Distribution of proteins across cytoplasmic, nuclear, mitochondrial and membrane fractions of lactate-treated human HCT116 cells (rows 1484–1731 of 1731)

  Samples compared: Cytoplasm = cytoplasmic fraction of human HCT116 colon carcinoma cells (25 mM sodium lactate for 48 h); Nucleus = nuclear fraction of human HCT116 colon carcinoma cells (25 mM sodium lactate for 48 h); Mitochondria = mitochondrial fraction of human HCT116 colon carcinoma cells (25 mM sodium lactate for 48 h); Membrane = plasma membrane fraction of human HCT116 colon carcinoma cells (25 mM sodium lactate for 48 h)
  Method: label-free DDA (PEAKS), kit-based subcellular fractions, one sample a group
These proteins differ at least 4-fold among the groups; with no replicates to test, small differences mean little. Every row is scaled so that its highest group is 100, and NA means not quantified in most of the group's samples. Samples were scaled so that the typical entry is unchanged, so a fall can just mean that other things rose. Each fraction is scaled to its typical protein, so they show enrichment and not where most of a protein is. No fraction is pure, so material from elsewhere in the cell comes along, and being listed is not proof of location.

Gene	Protein name	Cytoplasm	Nucleus	Mitochondria	Membrane
SUPT5H	Transcription elongation factor SPT5	100	85	3	3
NAPRT	Nicotinate phosphoribosyltransferase	100	NA	NA	5
RAB5A	Ras-related protein Rab-5A	NA	3	100	26
PSMD14	26S proteasome non-ATPase regulatory subunit 14	100	18	56	71
AP1M2	AP-1 complex subunit mu-2	9	NA	3	100
XRCC1	DNA repair protein XRCC1	10	100	27	29
CDK9	Cyclin-dependent kinase 9	42	100	8	4
AKAP1	A-kinase anchor protein 1, mitochondrial	NA	NA	100	<1
METTL15	12S rRNA N(4)-cytidine methyltransferase METTL15	4	100	26	NA
SKIC8	Superkiller complex protein 8	99	100	11	17
RAB11B	Ras-related protein Rab-11B	68	15	100	49
RO60	RNA-binding protein RO60	100	74	24	16
ABI1	Abl interactor 1	6	11	3	100
SUCLG1	Succinate--CoA ligase [ADP/GDP-forming] subunit alpha, mitochondrial	100	8	93	29
PAFAH1B1	Platelet-activating factor acetylhydrolase IB subunit beta	100	NA	3	48
MVD	Diphosphomevalonate decarboxylase	100	NA	NA	11
EIF4G2	Eukaryotic translation initiation factor 4 gamma 2	100	14	95	60
CLUH	Clustered mitochondria protein homolog	100	NA	NA	20
ARHGAP12	Rho GTPase-activating protein 12	13	1	1	100
EEF1E1	Eukaryotic translation elongation factor 1 epsilon-1	100	18	32	37
SH3GL1	Endophilin-A2	23	NA	2	100
VTA1	Vacuolar protein sorting-associated protein VTA1 homolog	60	21	22	100
NPLOC4	Nuclear protein localization protein 4 homolog	45	19	50	100
DIDO1	Death-inducer obliterator 1	16	100	NA	1
PAF1	RNA polymerase II-associated factor 1 homolog	86	100	3	4
GSTK1	Glutathione S-transferase kappa 1	9	35	70	100
CCNL1	Cyclin-L1	8	100	NA	NA
ERBB2	Receptor tyrosine-protein kinase erbB-2	NA	NA	3	100
EIF3K	Eukaryotic translation initiation factor 3 subunit K	100	3	43	70
MICU2	Calcium uptake protein 2, mitochondrial	NA	16	100	3
DR1	Protein Dr1	36	100	NA	12
EHD4	EH domain-containing protein 4	4	58	11	100
UTP23	rRNA-processing protein UTP23 homolog	10	100	NA	NA
DAG1	Dystroglycan 1	5	NA	NA	100
MRPS5	Small ribosomal subunit protein uS5m	31	4	100	15
LAMB1	Laminin subunit beta-1	6	29	100	55
RAC2	Ras-related C3 botulinum toxin substrate 2	9	NA	100	47
CRYZ	Quinone oxidoreductase	100	1	13	17
ZCCHC8	Zinc finger CCHC domain-containing protein 8	12	100	NA	NA
MAN2B1	Lysosomal alpha-mannosidase	4	NA	NA	100
ASNS	Asparagine synthetase [glutamine-hydrolyzing]	100	NA	4	8
NT5DC1	5'-nucleotidase domain-containing protein 1	100	NA	NA	<1
NOM1	Nucleolar MIF4G domain-containing protein 1	2	100	NA	NA
CMBL	Carboxymethylenebutenolidase homolog	100	NA	6	23
PACSIN3	Protein kinase C and casein kinase substrate in neurons protein 3	5	12	11	100
ABHD14B	Putative protein-lysine deacylase ABHD14B	100	NA	8	4
MMGT1	ER membrane protein complex subunit 5	NA	49	100	24
HEXA	Beta-hexosaminidase subunit alpha	25	NA	NA	100
PDXDC1	Pyridoxal-dependent decarboxylase domain-containing protein 1	100	NA	2	46
NIT2	Omega-amidase NIT2	100	NA	NA	13
GLRX3	Glutaredoxin-3	100	NA	8	54
COLGALT1	Procollagen galactosyltransferase 1	15	33	8	100
UBE2O	(E3-independent) E2 ubiquitin-conjugating enzyme	100	NA	3	34
HAT1	Histone acetyltransferase type B catalytic subunit	100	NA	19	35
SAP30BP	SAP30-binding protein	33	100	NA	8
CLNS1A	Methylosome subunit pICln	100	NA	6	7
ABRACL	Costars family protein ABRACL	100	NA	9	27
FNDC3A	Fibronectin type-III domain-containing protein 3A	NA	100	89	11
PCBP3	Poly(rC)-binding protein 3	17	100	28	18
GIPC1	PDZ domain-containing protein GIPC1	13	29	8	100
EXOSC9	Exosome complex component RRP45	34	100	NA	3
STAU1	Double-stranded RNA-binding protein Staufen homolog 1	20	100	NA	44
MRPS25	Small ribosomal subunit protein mS25	14	7	100	11
CSDE1	Cold shock domain-containing protein E1	100	13	5	40
TMEM30A	Cell cycle control protein 50A	NA	NA	4	100
SDF2L1	Stromal cell-derived factor 2-like protein 1	12	9	54	100
SAR1A	Small COPII coat GTPase SAR1A	4	2	100	22
DIMT1	Dimethyladenosine transferase	9	100	NA	NA
LRRFIP1	Leucine-rich repeat flightless-interacting protein 1	100	NA	NA	21
PEPD	Xaa-Pro dipeptidase	100	NA	NA	9
FUCA1	Tissue alpha-L-fucosidase	14	NA	<1	100
SCRN1	Secernin-1	100	NA	NA	8
NAGLU	Alpha-N-acetylglucosaminidase	9	NA	NA	100
RAP1A	Ras-related protein Rap-1A	6	NA	100	44
BAG6	Large proline-rich protein BAG6	100	3	29	45
NR2F1	COUP transcription factor 1	NA	100	3	NA
CWC27	Spliceosome-associated protein CWC27 homolog	25	100	NA	2
C11orf54	Ester hydrolase C11orf54	100	NA	NA	2
PWP1	Periodic tryptophan protein 1 homolog	13	100	3	6
PPME1	Protein phosphatase methylesterase 1	100	NA	NA	6
TRMT1L	tRNA (guanine(27)-N(2))-dimethyltransferase	39	100	3	15
DNAJC3	DnaJ homolog subfamily C member 3	NA	36	23	100
XPO5	Exportin-5	48	NA	23	100
EPS8L2	Epidermal growth factor receptor kinase substrate 8-like protein 2	11	NA	27	100
CSNK1E	Casein kinase I isoform epsilon	4	100	NA	6
PPA2	Inorganic pyrophosphatase 2, mitochondrial	100	NA	38	18
UBA3	NEDD8-activating enzyme E1 catalytic subunit	100	NA	NA	4
TWF2	Twinfilin-2	82	NA	16	100
SPOUT1	28S rRNA (uridine-N(3))-methyltransferase	3	100	<1	NA
PCBD1	Pterin-4-alpha-carbinolamine dehydratase	100	NA	NA	7
LRPAP1	Alpha-2-macroglobulin receptor-associated protein	26	40	5	100
CDC73	Parafibromin	67	100	1	2
PPP2CA	Serine/threonine-protein phosphatase 2A catalytic subunit alpha isoform	37	NA	100	19
NLN	Neurolysin, mitochondrial	100	NA	40	2
TRIP6	Thyroid receptor-interacting protein 6	4	NA	100	72
SEC23A	Protein transport protein Sec23A	26	10	39	100
COPS3	COP9 signalosome complex subunit 3	100	2	NA	27
SRM	Spermidine synthase	100	NA	3	13
PFN2	Profilin-2	100	NA	3	24
NAE1	NEDD8-activating enzyme E1 regulatory subunit	100	NA	NA	<1
ECPAS	Proteasome adapter and scaffold protein ECM29	100	<1	NA	10
RECQL	ATP-dependent DNA helicase Q1	10	100	NA	2
RPS19BP1	Active regulator of SIRT1	6	100	6	5
SPR	Sepiapterin reductase	100	NA	9	23
TWF1	Twinfilin-1	82	2	16	100
GLE1	mRNA export factor GLE1	NA	100	7	NA
CTNNBL1	Beta-catenin-like protein 1	42	100	4	2
CTBP1	C-terminal-binding protein 1	100	15	NA	5
TSR1	Pre-rRNA-processing protein TSR1 homolog	100	10	7	NA
ATP1A3	Sodium/potassium-transporting ATPase subunit alpha-3	NA	NA	12	100
PLBD2	Putative phospholipase B-like 2	25	NA	NA	100
ERAL1	GTPase Era, mitochondrial	6	6	100	5
PPM1D	Protein phosphatase 1D	NA	100	4	NA
EXOSC6	Exosome complex component MTR3	81	100	NA	15
EIF5	Eukaryotic translation initiation factor 5	100	3	20	28
UNC45A	Protein unc-45 homolog A	80	9	69	100
MRPS26	Small ribosomal subunit protein mS26	7	5	100	34
ADRM1	Proteasomal ubiquitin receptor ADRM1	100	25	22	44
STXBP3	Syntaxin-binding protein 3	NA	NA	5	100
MMS19	MMS19 nucleotide excision repair protein homolog	100	NA	23	37
KPNA6	Importin subunit alpha-7	48	100	41	24
POLG	DNA polymerase subunit gamma-1	NA	7	100	NA
MPI	Mannose-6-phosphate isomerase	100	NA	NA	3
PPP2CB	Serine/threonine-protein phosphatase 2A catalytic subunit beta isoform	10	100	NA	3
DCTN1	Dynactin subunit 1	100	NA	9	73
DFFA	DNA fragmentation factor subunit alpha	100	NA	NA	16
DDX41	Probable ATP-dependent RNA helicase DDX41	6	100	NA	NA
MCMBP	Mini-chromosome maintenance complex-binding protein	100	NA	NA	1
CARM1	Histone-arginine methyltransferase CARM1	100	4	13	10
CSNK2A2	Casein kinase II subunit alpha'	78	100	12	5
OGFR	Opioid growth factor receptor	100	NA	NA	3
CIAPIN1	Anamorsin	100	NA	NA	3
ZRANB2	Zinc finger Ran-binding domain-containing protein 2	100	33	NA	2
GLRX	Glutaredoxin-1	100	NA	5	17
SFSWAP	Splicing factor, suppressor of white-apricot homolog	4	100	NA	NA
RBM7	RNA-binding protein 7	4	100	NA	NA
SERPINB1	Leukocyte elastase inhibitor	100	NA	NA	9
OGA	Protein O-GlcNAcase	100	NA	NA	9
AFG2A	ATPase family gene 2 protein homolog A	2	100	NA	9
IST1	IST1 homolog	10	3	40	100
RPRD1B	Regulation of nuclear pre-mRNA domain-containing protein 1B	26	100	NA	4
FLNC	Filamin-C	100	30	15	7
LLGL1	Lethal(2) giant larvae protein homolog 1	21	1	NA	100
IKBIP	Inhibitor of nuclear factor kappa-B kinase-interacting protein	NA	77	100	10
ELMOD2	ELMO domain-containing protein 2	NA	NA	100	19
TFB2M	Dimethyladenosine transferase 2, mitochondrial	7	79	100	NA
POLR2D	DNA-directed RNA polymerase II subunit RPB4	16	100	NA	NA
VPS26A	Vacuolar protein sorting-associated protein 26A	100	NA	15	92
SRC	Proto-oncogene tyrosine-protein kinase Src	7	NA	4	100
RFC3	Replication factor C subunit 3	24	100	19	22
LIPA	Lysosomal acid lipase/cholesteryl ester hydrolase	5	NA	NA	100
HS2ST1	Heparan sulfate 2-O-sulfotransferase 1	NA	37	100	21
CLPP	ATP-dependent Clp protease proteolytic subunit, mitochondrial	100	NA	10	29
MIX23	Protein MIX23	100	NA	1	1
NOSIP	Nitric oxide synthase-interacting protein	60	100	13	28
TNIK	TRAF2 and NCK-interacting protein kinase	24	8	10	100
EXOSC1	Exosome complex component CSL4	36	100	3	17
POLR1C	DNA-directed RNA polymerases I and III subunit RPAC1	100	66	22	75
ARL1	ADP-ribosylation factor-like protein 1	11	7	56	100
IDH3B	Isocitrate dehydrogenase [NAD] subunit beta, mitochondrial	28	21	100	96
GET3	ATPase GET3	100	4	53	92
PDAP1	28 kDa heat- and acid-stable phosphoprotein	100	5	13	14
AP1M1	AP-1 complex subunit mu-1	8	8	8	100
GDA	Guanine deaminase	100	NA	NA	18
MYG1	MYG1 exonuclease	100	NA	<1	6
ARPC4	Actin-related protein 2/3 complex subunit 4	74	10	10	100
EIF3J	Eukaryotic translation initiation factor 3 subunit J	100	NA	NA	19
EIF1	Eukaryotic translation initiation factor 1	100	17	15	53
MED1	Mediator of RNA polymerase II transcription subunit 1	2	100	NA	NA
NAA10	N-alpha-acetyltransferase 10	100	NA	1	3
RBM26	RNA-binding protein 26	24	100	37	3
L3MBTL3	Lethal(3)malignant brain tumor-like protein 3	6	100	NA	NA
RAVER1	Ribonucleoprotein PTB-binding 1	21	3	59	100
COPZ1	Coatomer subunit zeta-1	100	NA	25	49
TXN2	Thioredoxin, mitochondrial	100	NA	4	20
EIF2A	Eukaryotic translation initiation factor 2A	100	38	4	44
RNMT	mRNA cap guanine-N(7) methyltransferase	100	16	NA	4
COPS2	COP9 signalosome complex subunit 2	100	NA	6	8
TBP	TATA-box-binding protein	NA	100	NA	4
CARHSP1	Calcium-regulated heat-stable protein 1	100	NA	5	52
ADD1	Alpha-adducin	43	100	11	10
CFAP20	Cilia- and flagella-associated protein 20	13	100	3	NA
CDK1	Cyclin-dependent kinase 1	100	23	52	67
INTS2	Integrator complex subunit 2	3	100	NA	2
PUM1	Pumilio homolog 1	7	100	NA	6
HGS	Hepatocyte growth factor-regulated tyrosine kinase substrate	88	NA	5	100
PPP1R12A	Protein phosphatase 1 regulatory subunit 12A	100	9	NA	54
TST	Thiosulfate sulfurtransferase	100	<1	100	NA
PGM3	Phosphoacetylglucosamine mutase	100	NA	3	14
DDX55	ATP-dependent RNA helicase DDX55	15	100	NA	9
DCAF1	DDB1- and CUL4-associated factor 1	100	6	NA	3
IPO4	Importin-4	100	NA	20	73
PDXK	Pyridoxal kinase	100	NA	4	18
SEPTIN8	Septin-8	<1	NA	NA	100
CTPS1	CTP synthase 1	100	NA	34	22
TFCP2	Alpha-globin transcription factor CP2	NA	100	16	3
SEC23IP	SEC23-interacting protein	100	7	34	53
OXCT1	Succinyl-CoA:3-ketoacid coenzyme A transferase 1, mitochondrial	100	NA	3	12
COIL	Coilin	20	100	13	1
TPX2	Targeting protein for Xklp2	NA	100	3	NA
CNOT1	CCR4-NOT transcription complex subunit 1	63	6	13	100
LUC7L	Putative RNA-binding protein Luc7-like 1	20	100	11	7
CDA	Cytidine deaminase	100	NA	5	11
CLTB	Clathrin light chain B	46	NA	2	100
CPVL	Probable serine carboxypeptidase CPVL	14	NA	5	100
POLR2H	DNA-directed RNA polymerases I, II, and III subunit RPABC3	17	100	4	38
SERPINB9	Serpin B9	100	NA	NA	21
GALK1	Galactokinase	100	NA	8	7
TPP2	Tripeptidyl-peptidase 2	100	NA	NA	14
ARF5	ADP-ribosylation factor 5	68	11	100	71
EMC7	Endoplasmic reticulum membrane protein complex subunit 7	NA	96	100	22
THUMPD1	THUMP domain-containing protein 1	100	NA	NA	5
TBL1XR1	F-box-like/WD repeat-containing protein TBL1XR1	100	4	NA	12
EFR3A	Protein EFR3 homolog A	NA	NA	2	100
LYPLA1	Acyl-protein thioesterase 1	100	NA	69	23
MAGI1	Membrane-associated guanylate kinase, WW and PDZ domain-containing protein 1	14	13	10	100
FLII	Protein flightless-1 homolog	100	5	29	32
PLD2	Phospholipase D2	NA	NA	8	100
PXN	Paxillin	100	NA	1	32
ODR4	Protein odr-4 homolog	NA	9	100	24
POLR2G	DNA-directed RNA polymerase II subunit RPB7	13	100	NA	NA
DNAJC7	DnaJ homolog subfamily C member 7	100	4	15	54
RTN3	Reticulon-3	2	5	89	100
SLC27A4	Long-chain fatty acid transport protein 4	NA	28	100	12
TBC1D10B	TBC1 domain family member 10B	3	16	9	100
CNPY3	Protein canopy homolog 3	15	4	NA	100
CD2AP	CD2-associated protein	37	NA	7	100
CSRP1	Cysteine and glycine-rich protein 1	14	NA	NA	100
IRF2BPL	Probable E3 ubiquitin-protein ligase IRF2BPL	100	NA	57	20
MSLN	Mesothelin	10	NA	6	100
ISOC1	Isochorismatase domain-containing protein 1	100	NA	9	24
CHMP5	Charged multivesicular body protein 5	38	10	9	100
ARL3	ADP-ribosylation factor-like protein 3	100	NA	NA	20
ITPA	Inosine triphosphate pyrophosphatase	100	NA	21	68
PRPS2	Ribose-phosphate pyrophosphokinase 2	100	4	7	23
PPP5C	Serine/threonine-protein phosphatase 5	100	NA	NA	14
RANBP3	Ran-binding protein 3	100	NA	NA	2
MGME1	Mitochondrial genome maintenance exonuclease 1	34	94	100	8
INTS7	Integrator complex subunit 7	3	100	NA	<1
SHMT1	Serine hydroxymethyltransferase, cytosolic	100	1	5	19
LAMTOR4	Ragulator complex protein LAMTOR4	NA	NA	19	100
MCTS1	Malignant T-cell-amplified sequence 1	18	100	3	29
UBE2M	NEDD8-conjugating enzyme Ubc12	100	5	54	52
ATXN10	Ataxin-10	61	1	26	100
RPP30	Ribonuclease P protein subunit p30	77	100	NA	9
CPNE7	Copine-7	15	100	5	96
PHF2	Lysine-specific demethylase PHF2	NA	100	4	NA
BPNT1	3'(2'),5'-bisphosphate nucleotidase 1	100	NA	9	20